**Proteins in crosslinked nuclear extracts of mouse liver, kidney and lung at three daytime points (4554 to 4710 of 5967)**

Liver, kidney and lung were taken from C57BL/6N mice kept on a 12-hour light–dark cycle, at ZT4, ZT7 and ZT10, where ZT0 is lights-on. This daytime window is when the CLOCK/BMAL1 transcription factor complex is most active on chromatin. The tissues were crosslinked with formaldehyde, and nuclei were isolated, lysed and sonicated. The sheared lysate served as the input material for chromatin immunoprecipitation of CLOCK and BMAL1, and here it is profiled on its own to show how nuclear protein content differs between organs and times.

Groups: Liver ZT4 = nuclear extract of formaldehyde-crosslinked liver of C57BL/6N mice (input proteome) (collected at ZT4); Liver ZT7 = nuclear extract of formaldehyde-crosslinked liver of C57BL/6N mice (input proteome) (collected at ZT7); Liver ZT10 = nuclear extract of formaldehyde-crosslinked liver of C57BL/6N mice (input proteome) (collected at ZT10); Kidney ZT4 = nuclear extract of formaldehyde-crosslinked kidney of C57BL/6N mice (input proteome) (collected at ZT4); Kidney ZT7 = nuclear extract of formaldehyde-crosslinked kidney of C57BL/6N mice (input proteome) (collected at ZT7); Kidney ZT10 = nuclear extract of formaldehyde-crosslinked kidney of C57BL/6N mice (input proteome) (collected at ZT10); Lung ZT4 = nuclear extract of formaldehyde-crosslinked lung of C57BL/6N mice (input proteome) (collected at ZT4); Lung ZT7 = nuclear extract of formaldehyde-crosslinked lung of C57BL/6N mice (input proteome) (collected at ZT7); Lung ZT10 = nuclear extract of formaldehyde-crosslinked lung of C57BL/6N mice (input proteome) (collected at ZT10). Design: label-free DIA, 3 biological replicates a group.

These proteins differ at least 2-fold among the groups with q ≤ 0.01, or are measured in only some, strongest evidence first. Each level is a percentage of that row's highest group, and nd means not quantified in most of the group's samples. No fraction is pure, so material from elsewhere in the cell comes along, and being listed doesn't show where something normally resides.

gene_name	protein_id	name	Liver ZT4	Liver ZT7	Liver ZT10	Kidney ZT4	Kidney ZT7	Kidney ZT10	Lung ZT4	Lung ZT7	Lung ZT10
Gpx7	Q99LJ6	Glutathione peroxidase 7	32	50	33	35	29	28	78	100	74
Vps4a	Q8VEJ9	Vacuolar protein sorting-associated protein 4A	43	34	45	100	100	60	68	68	58
Pacs2	Q3V3Q7	Phosphofurin acidic cluster sorting protein 2	34	53	37	42	57	66	86	73	100
Prr3	Q811B5	Proline-rich protein 3	59	55	52	100	84	42	40	24	34
Arhgap26	Q6ZQ82	Rho GTPase-activating protein 26	39	49	48	59	67	59	94	79	100
Rabepk	Q8VCH5	Rab9 effector protein with kelch motifs	45	40	50	62	67	100	52	59	33
Pak1ip1	Q9DCE5	p21-activated protein kinase-interacting protein 1	86	100	56	nd	28	100	37	37	40
Exoc8	Q6PGF7	Exocyst complex component 8	39	59	52	64	81	100	79	71	92
Use1	Q9CQ56	Vesicle transport protein USE1	74	84	100	43	50	41	63	55	62
Numa1	E9Q7G0	Nuclear mitotic apparatus protein 1	89	68	43	73	100	63	72	67	91
Dnajc8	Q6NZB0	DnaJ homolog subfamily C member 8	53	49	30	60	50	43	92	100	95
Ddx5	Q61656	Probable ATP-dependent RNA helicase DDX5	100	98	56	59	77	49	47	47	57
Pank2	Q7M753	Pantothenate kinase 2, mitochondrial	nd	37	100	25	31	43	69	55	60
Akap8	Q9DBR0	A-kinase anchor protein 8	79	92	34	98	100	50	35	38	36
Trmt11	Q9CWH5	tRNA (guanine(10)-N(2))-methyltransferase TRMT11	60	60	93	50	54	100	57	33	43
Uba6	Q8C7R4	Ubiquitin-like modifier-activating enzyme 6	31	32	58	43	52	85	100	91	66
Lipe	P54310	Hormone-sensitive lipase	35	43	65	61	76	79	100	92	87
Kmo	Q91WN4	Kynurenine 3-monooxygenase	46	35	100	17	18	46	nd	nd	nd
Pstpip2	Q99M15	Proline-serine-threonine phosphatase-interacting protein 2	100	86	85	50	40	43	49	45	38
Surf2	P09926	Surfeit locus protein 2	38	43	38	100	88	89	46	31	32
Atp9b	P98195	Probable phospholipid-transporting ATPase IIB	61	81	100	39	29	94	67	86	91
Meak7	Q8K0P3	MTOR-associated protein MEAK7	78	80	98	61	49	100	62	68	46
Hikeshi	Q9DD02	Protein Hikeshi	nd	29	63	100	72	40	46	46	nd
Nrbf2	Q8VCQ3	Nuclear receptor-binding factor 2	80	100	46	56	51	31	30	45	30
Tfcp2	Q9ERA0	Alpha-globin transcription factor CP2	49	nd	62	74	100	94	61	35	30
Klf2	Q60843	Krueppel-like factor 2	nd	nd	nd	44	39	nd	83	78	100
Nucb1	Q02819	Nucleobindin-1	50	24	35	100	67	60	70	74	51
Ctrb1	Q9CR35	Chymotrypsinogen B	nd	26	100	nd	28	nd	nd	nd	nd
Emc10	Q3TAS6	ER membrane protein complex subunit 10	81	100	47	71	51	31	36	52	37
Trim12c	D3Z3L3	Tripartite motif-containing 12C	57	60	76	41	22	33	73	76	100
Inip	Q3TXT3	SOSS complex subunit C	62	53	20	100	51	30	33	33	20
Hmg20a	Q9DC33	High mobility group protein 20A	56	74	21	100	87	36	47	43	47
Nup214	Q80U93	Nuclear pore complex protein Nup214	100	96	45	80	76	44	47	43	55
Parp14	Q2EMV9	Protein mono-ADP-ribosyltransferase PARP14	62	100	83	nd	nd	28	61	52	67
Gfpt1	P47856	Glutamine--fructose-6-phosphate aminotransferase [isomerizing] 1	46	73	68	44	60	100	54	57	37
Chmp4c	Q9D7F7	Charged multivesicular body protein 4c	nd	nd	35	72	45	26	74	100	73
Dennd5a	Q6PAL8	DENN domain-containing protein 5A	nd	nd	nd	nd	26	37	75	61	100
Dbnl	Q62418	Drebrin-like protein	44	31	41	100	89	51	89	83	76
Creld1	Q91XD7	Protein disulfide isomerase Creld1	81	56	76	68	39	57	100	99	68
Pdzd8	B9EJ80	PDZ domain-containing protein 8	36	49	60	45	40	56	70	72	100
Maf	P54843	Transcription factor Maf	45	32	nd	100	82	33	nd	nd	nd
Cbx8	Q9QXV1	Chromobox protein homolog 8	79	100	54	84	92	55	41	42	79
Rbmx	Q9WV02	RNA-binding motif protein, X chromosome	99	87	43	100	83	49	44	40	50
Bet1	O35623	BET1 homolog	100	85	94	52	48	45	64	62	57
Fyco1	Q8VDC1	FYVE and coiled-coil domain-containing protein 1	97	94	100	51	58	48	80	76	97
Rhbdf1	Q6PIX5	Inactive rhomboid protein 1	nd	nd	nd	46	40	45	92	79	100
Casp6	O08738	Caspase-6	56	65	75	56	41	100	67	93	64
Myl2	P51667	Myosin regulatory light chain 2, ventricular/cardiac muscle isoform	15	nd	7	nd	nd	nd	100	nd	9
Plaat3	Q8R3U1	Phospholipase A and acyltransferase 3	nd	nd	22	100	70	26	66	66	38
Ipo13	Q8K0C1	Importin-13	nd	51	nd	35	30	100	85	85	77
Mib2	Q8R516	E3 ubiquitin-protein ligase MIB2	44	49	39	33	55	41	95	100	63
Spag9	Q58A65	C-Jun-amino-terminal kinase-interacting protein 4	53	42	52	100	94	81	82	80	82
Chkb	O55229	Choline/ethanolamine kinase	27	41	100	27	43	42	61	70	41
Gpatch8	A2A6A1	G patch domain-containing protein 8	79	100	48	56	77	53	47	33	51
Vps26a	P40336	Vacuolar protein sorting-associated protein 26A	30	47	49	45	61	100	56	54	52
Terf2	O35144	Telomeric repeat-binding factor 2	59	77	43	95	100	72	83	64	88
Prp4k	Q61136	Serine/threonine-protein kinase PRP4 homolog	100	98	63	60	83	61	40	39	71
Psme2	P97372	Proteasome activator complex subunit 2	51	25	71	43	39	30	100	81	60
Ppt1	O88531	Palmitoyl-protein thioesterase 1	54	52	97	100	63	61	44	42	35
Ripk4	Q9ERK0	Receptor-interacting serine/threonine-protein kinase 4	nd	nd	nd	100	nd	nd	nd	32	50
Rexo4	Q6PAQ4	RNA exonuclease 4	100	49	60	35	75	23	42	30	49
Chordc1	Q9D1P4	Cysteine and histidine-rich domain-containing protein 1	48	79	100	36	44	64	52	54	46
Clrn3	Q8BHH8	Clarin-3	nd	nd	nd	30	62	100	nd	nd	nd
Rif1	Q6PR54	Telomere-associated protein RIF1	65	47	39	48	100	59	56	21	36
Ctdspl2	Q8BG15	CTD small phosphatase-like protein 2	69	87	39	62	90	66	94	74	100
Gusb	P12265	Beta-glucuronidase	78	80	100	61	69	63	36	54	45
Ccdc25	Q78PG9	Coiled-coil domain-containing protein 25	54	94	100	68	65	42	73	70	56
Myo1e	E9Q634	Unconventional myosin-Ie	49	81	68	31	36	45	76	70	100
Pdk4	O70571	[Pyruvate dehydrogenase (acetyl-transferring)] kinase isozyme 4, mitochondrial	52	nd	nd	51	70	65	100	nd	25
C1qc	Q02105	Complement C1q subcomponent subunit C	44	95	64	54	35	100	77	60	54
Mypn	Q5DTJ9	Myopalladin	24	92	28	41	55	23	37	100	27
Rbm15b	Q6PHZ5	Putative RNA-binding protein 15B	68	74	37	33	55	42	60	44	100
Vav2	Q60992	Guanine nucleotide exchange factor VAV2	42	81	100	24	38	87	36	30	34
Pus1	Q9WU56	Pseudouridylate synthase 1 homolog	75	59	71	62	70	100	31	41	26
Klhl25	Q8R2P1	Kelch-like protein 25	61	91	100	nd	24	30	39	35	35
Cct3	P80318	T-complex protein 1 subunit gamma	54	60	100	29	44	57	57	55	56
Ddx39b	Q9Z1N5	Spliceosome RNA helicase Ddx39b	60	100	65	32	45	69	54	61	80
Triobp	Q99KW3	TRIO and F-actin-binding protein	62	61	54	76	83	47	91	79	100
Rhpn2	Q8BWR8	Rhophilin-2	27	51	67	36	26	100	44	42	42
Psmd14	O35593	26S proteasome non-ATPase regulatory subunit 14	60	77	73	41	61	100	64	90	56
Wipf2	Q6PEV3	WAS/WASL-interacting protein family member 2	36	33	31	100	72	43	83	70	71
Ppp2r5c	Q60996	Serine/threonine-protein phosphatase 2A 56 kDa regulatory subunit gamma isoform	43	48	54	47	56	64	100	88	76
Nup210	Q9QY81	Nuclear pore membrane glycoprotein 210	73	100	60	46	57	74	37	32	45
Erh	P84089	Enhancer of rudimentary homolog	54	64	30	100	75	30	34	45	28
Tmcc1	Q69ZZ6	Transmembrane and coiled-coil domains protein 1	100	74	71	20	38	nd	29	31	35
Vps13a	Q5H8C4	Intermembrane lipid transfer protein VPS13A	44	49	58	33	34	100	68	76	89
Psma4	Q9R1P0	Proteasome subunit alpha type-4	59	40	100	36	32	67	67	85	52
Gaa	P70699	Lysosomal alpha-glucosidase	95	39	100	79	65	62	57	66	29
Calu	O35887	Calumenin	40	29	33	50	33	30	83	100	61
Cct8	P42932	T-complex protein 1 subunit theta	50	60	100	25	39	59	53	50	46
Mideas	E9Q2I4	Mitotic deacetylase associated SANT domain protein	52	49	43	69	36	63	98	88	100
Cbx3	P23198	Chromobox protein homolog 3	86	64	50	72	79	37	91	100	98
Plekhg2	Q6KAU7	Pleckstrin homology domain-containing family G member 2	nd	100	nd	nd	31	nd	72	82	nd
Srsf7	Q8BL97	Serine/arginine-rich splicing factor 7	79	87	36	100	78	41	36	34	40
Nbea	Q9EPN1	Neurobeachin	nd	nd	nd	50	42	100	69	69	100
Rbpj	P31266	Recombining binding protein suppressor of hairless	nd	26	nd	nd	47	64	100	47	89
Slc34a1	Q60825	Sodium-dependent phosphate transport protein 2A	nd	nd	nd	51	49	100	40	37	38
Naa20	P61600	N-alpha-acetyltransferase 20	34	77	36	100	83	77	49	46	49
Cpeb4	Q7TN98	Cytoplasmic polyadenylation element-binding protein 4	72	100	57	92	91	94	42	44	60
Mbd2	Q9Z2E1	Methyl-CpG-binding domain protein 2	61	72	34	86	100	39	53	51	72
Naa25	Q8BWZ3	N-alpha-acetyltransferase 25, NatB auxiliary subunit	25	73	56	24	36	100	33	41	41
Enoph1	Q8BGB7	Enolase-phosphatase E1	62	nd	33	51	38	nd	89	100	38
Nedd4	P46935	E3 ubiquitin-protein ligase NEDD4	50	73	63	52	57	76	94	100	95
Xpc	P51612	DNA repair protein complementing XP-C cells homolog	72	77	51	89	100	75	51	47	76
Exosc7	Q9D0M0	Exosome complex exonuclease RRP42	72	100	54	45	47	45	45	41	40
Tmx1	Q8VBT0	Thioredoxin-related transmembrane protein 1	57	40	72	38	33	51	93	89	100
Ganc	Q8BVW0	Neutral alpha-glucosidase C	56	nd	99	21	28	100	41	45	nd
Klhl22	Q99JN2	Kelch-like protein 22	43	78	65	47	50	100	34	37	52
Cetn3	O35648	Centrin-3	61	51	42	99	77	32	91	100	89
Pcbp3	P57722	Poly(rC)-binding protein 3	nd	nd	nd	68	100	38	66	89	75
Wdr89	Q9D0R9	WD repeat-containing protein 89	84	100	56	32	23	22	52	35	44
Btf3l4	Q9CQH7	Transcription factor BTF3 homolog 4	100	79	52	92	93	40	35	36	29
Nabp2	Q8R2Y9	SOSS complex subunit B1	69	100	66	38	51	nd	nd	50	38
Hexim1	Q8R409	Protein HEXIM1	92	63	40	100	97	45	36	37	43
Rhoa	Q9QUI0	Transforming protein RhoA	43	36	30	94	54	46	100	98	74
Srsf10	Q9R0U0	Serine/arginine-rich splicing factor 10	87	88	34	100	93	48	31	42	36
Gltp	Q9JL62	Glycolipid transfer protein	nd	nd	nd	51	44	nd	89	100	36
Lrrc40	Q9CRC8	Leucine-rich repeat-containing protein 40	62	76	88	63	82	100	43	37	37
Mfn1	Q811U4	Mitofusin-1	59	53	100	35	36	74	30	23	33
Micu1	Q8VCX5	Calcium uptake protein 1, mitochondrial	100	56	66	22	22	78	60	94	89
Adarb1	Q91ZS8	Double-stranded RNA-specific editase 1	44	100	43	31	27	37	42	52	72
Yipf5	Q9EQQ2	Protein YIPF5	66	100	86	27	29	65	54	52	52
Ppp4r3a	Q6P2K6	Serine/threonine-protein phosphatase 4 regulatory subunit 3A	100	91	91	41	69	99	52	50	46
B2m	P01887	Beta-2-microglobulin	66	29	46	60	37	35	100	98	62
Eif3d	O70194	Eukaryotic translation initiation factor 3 subunit D	47	100	80	33	48	62	46	55	48
Pcdh17	E9PXF0	Protocadherin 17	nd	nd	nd	nd	38	nd	88	66	100
Pak1	O88643	Serine/threonine-protein kinase PAK 1	nd	nd	nd	100	72	36	nd	48	nd
Snx19	Q6P4T1	Sorting nexin-19	nd	44	nd	40	nd	55	58	100	89
Uba1	Q02053	Ubiquitin-like modifier-activating enzyme 1	31	26	67	32	47	55	100	97	65
Ubr1	O70481	E3 ubiquitin-protein ligase UBR1	44	40	80	37	35	96	89	88	100
Mtch2	Q791V5	Mitochondrial carrier homolog 2	61	62	100	27	34	98	24	25	29
Rbfa	Q6P3B9	Putative ribosome-binding factor A, mitochondrial	41	62	63	88	66	100	nd	nd	nd
Tacstd2	Q8BGV3	Tumor-associated calcium signal transducer 2	nd	nd	nd	100	45	44	82	92	53
Znf655	Q9CZP3	Zinc finger protein 655	62	100	66	54	58	45	nd	37	37
Stx4	P70452	Syntaxin-4	43	60	39	72	53	48	78	100	83
Exosc4	Q921I9	Exosome complex component RRP41	65	100	39	65	55	37	42	33	39
Cbll1	Q9JIY2	E3 ubiquitin-protein ligase Hakai	47	100	31	76	61	36	32	33	35
Asah1	Q9WV54	Acid ceramidase	37	28	51	97	64	78	89	100	49
Atp7a	Q64430	Copper-transporting ATPase 1	nd	nd	nd	33	39	91	71	89	100
Rbis	Q0VG62	Ribosomal biogenesis factor	70	93	37	100	65	36	28	37	29
Cetn2	Q9R1K9	Centrin-2	29	50	nd	100	82	43	66	84	68
Apoa2	P09813	Apolipoprotein A-II	27	26	23	100	67	50	45	48	24
Zfp707	A0A2R8W6H0	Isoform of D3Z445, Zinc finger protein 707	40	34	62	77	100	73	39	32	46
Adgrl4	Q923X1	Adhesion G protein-coupled receptor L4	nd	nd	nd	52	30	31	100	97	78
Entpd2	O55026	Ectonucleoside triphosphate diphosphohydrolase 2	nd	nd	nd	71	29	31	100	73	69
Exoc7	O35250	Exocyst complex component 7	43	49	48	60	79	76	75	72	100
Eif2b3	B1AUN2	Eukaryotic translation initiation factor 2B, subunit 3	57	89	100	40	50	64	40	34	36
Tspan14	Q8QZY6	Tetraspanin-14	nd	nd	nd	39	nd	36	97	100	90
Hras	Q61411	GTPase HRas	34	25	33	56	35	44	100	45	61
Ptrh1	Q8BW00	Probable peptidyl-tRNA hydrolase	nd	31	nd	100	71	48	nd	nd	nd
Hs3st1	O35310	Heparan sulfate glucosamine 3-O-sulfotransferase 1	100	nd	30	88	nd	nd	32	26	41
Eif6	O55135	Eukaryotic translation initiation factor 6	60	100	51	70	49	45	55	59	31
Tcaf2	Q921K8	TRPM8 channel-associated factor 2	nd	nd	nd	nd	nd	47	88	70	100
Sf3b6	P59708	Splicing factor 3B subunit 6	63	100	22	80	48	32	25	28	26
Fam151a	Q8QZW3	Protein FAM151A	nd	nd	nd	100	89	45	nd	nd	nd
Diaph2	O70566	Protein diaphanous homolog 2	60	62	64	36	54	51	100	91	90
Map1a	Q9QYR6	Microtubule-associated protein 1A	nd	nd	nd	35	23	nd	87	100	98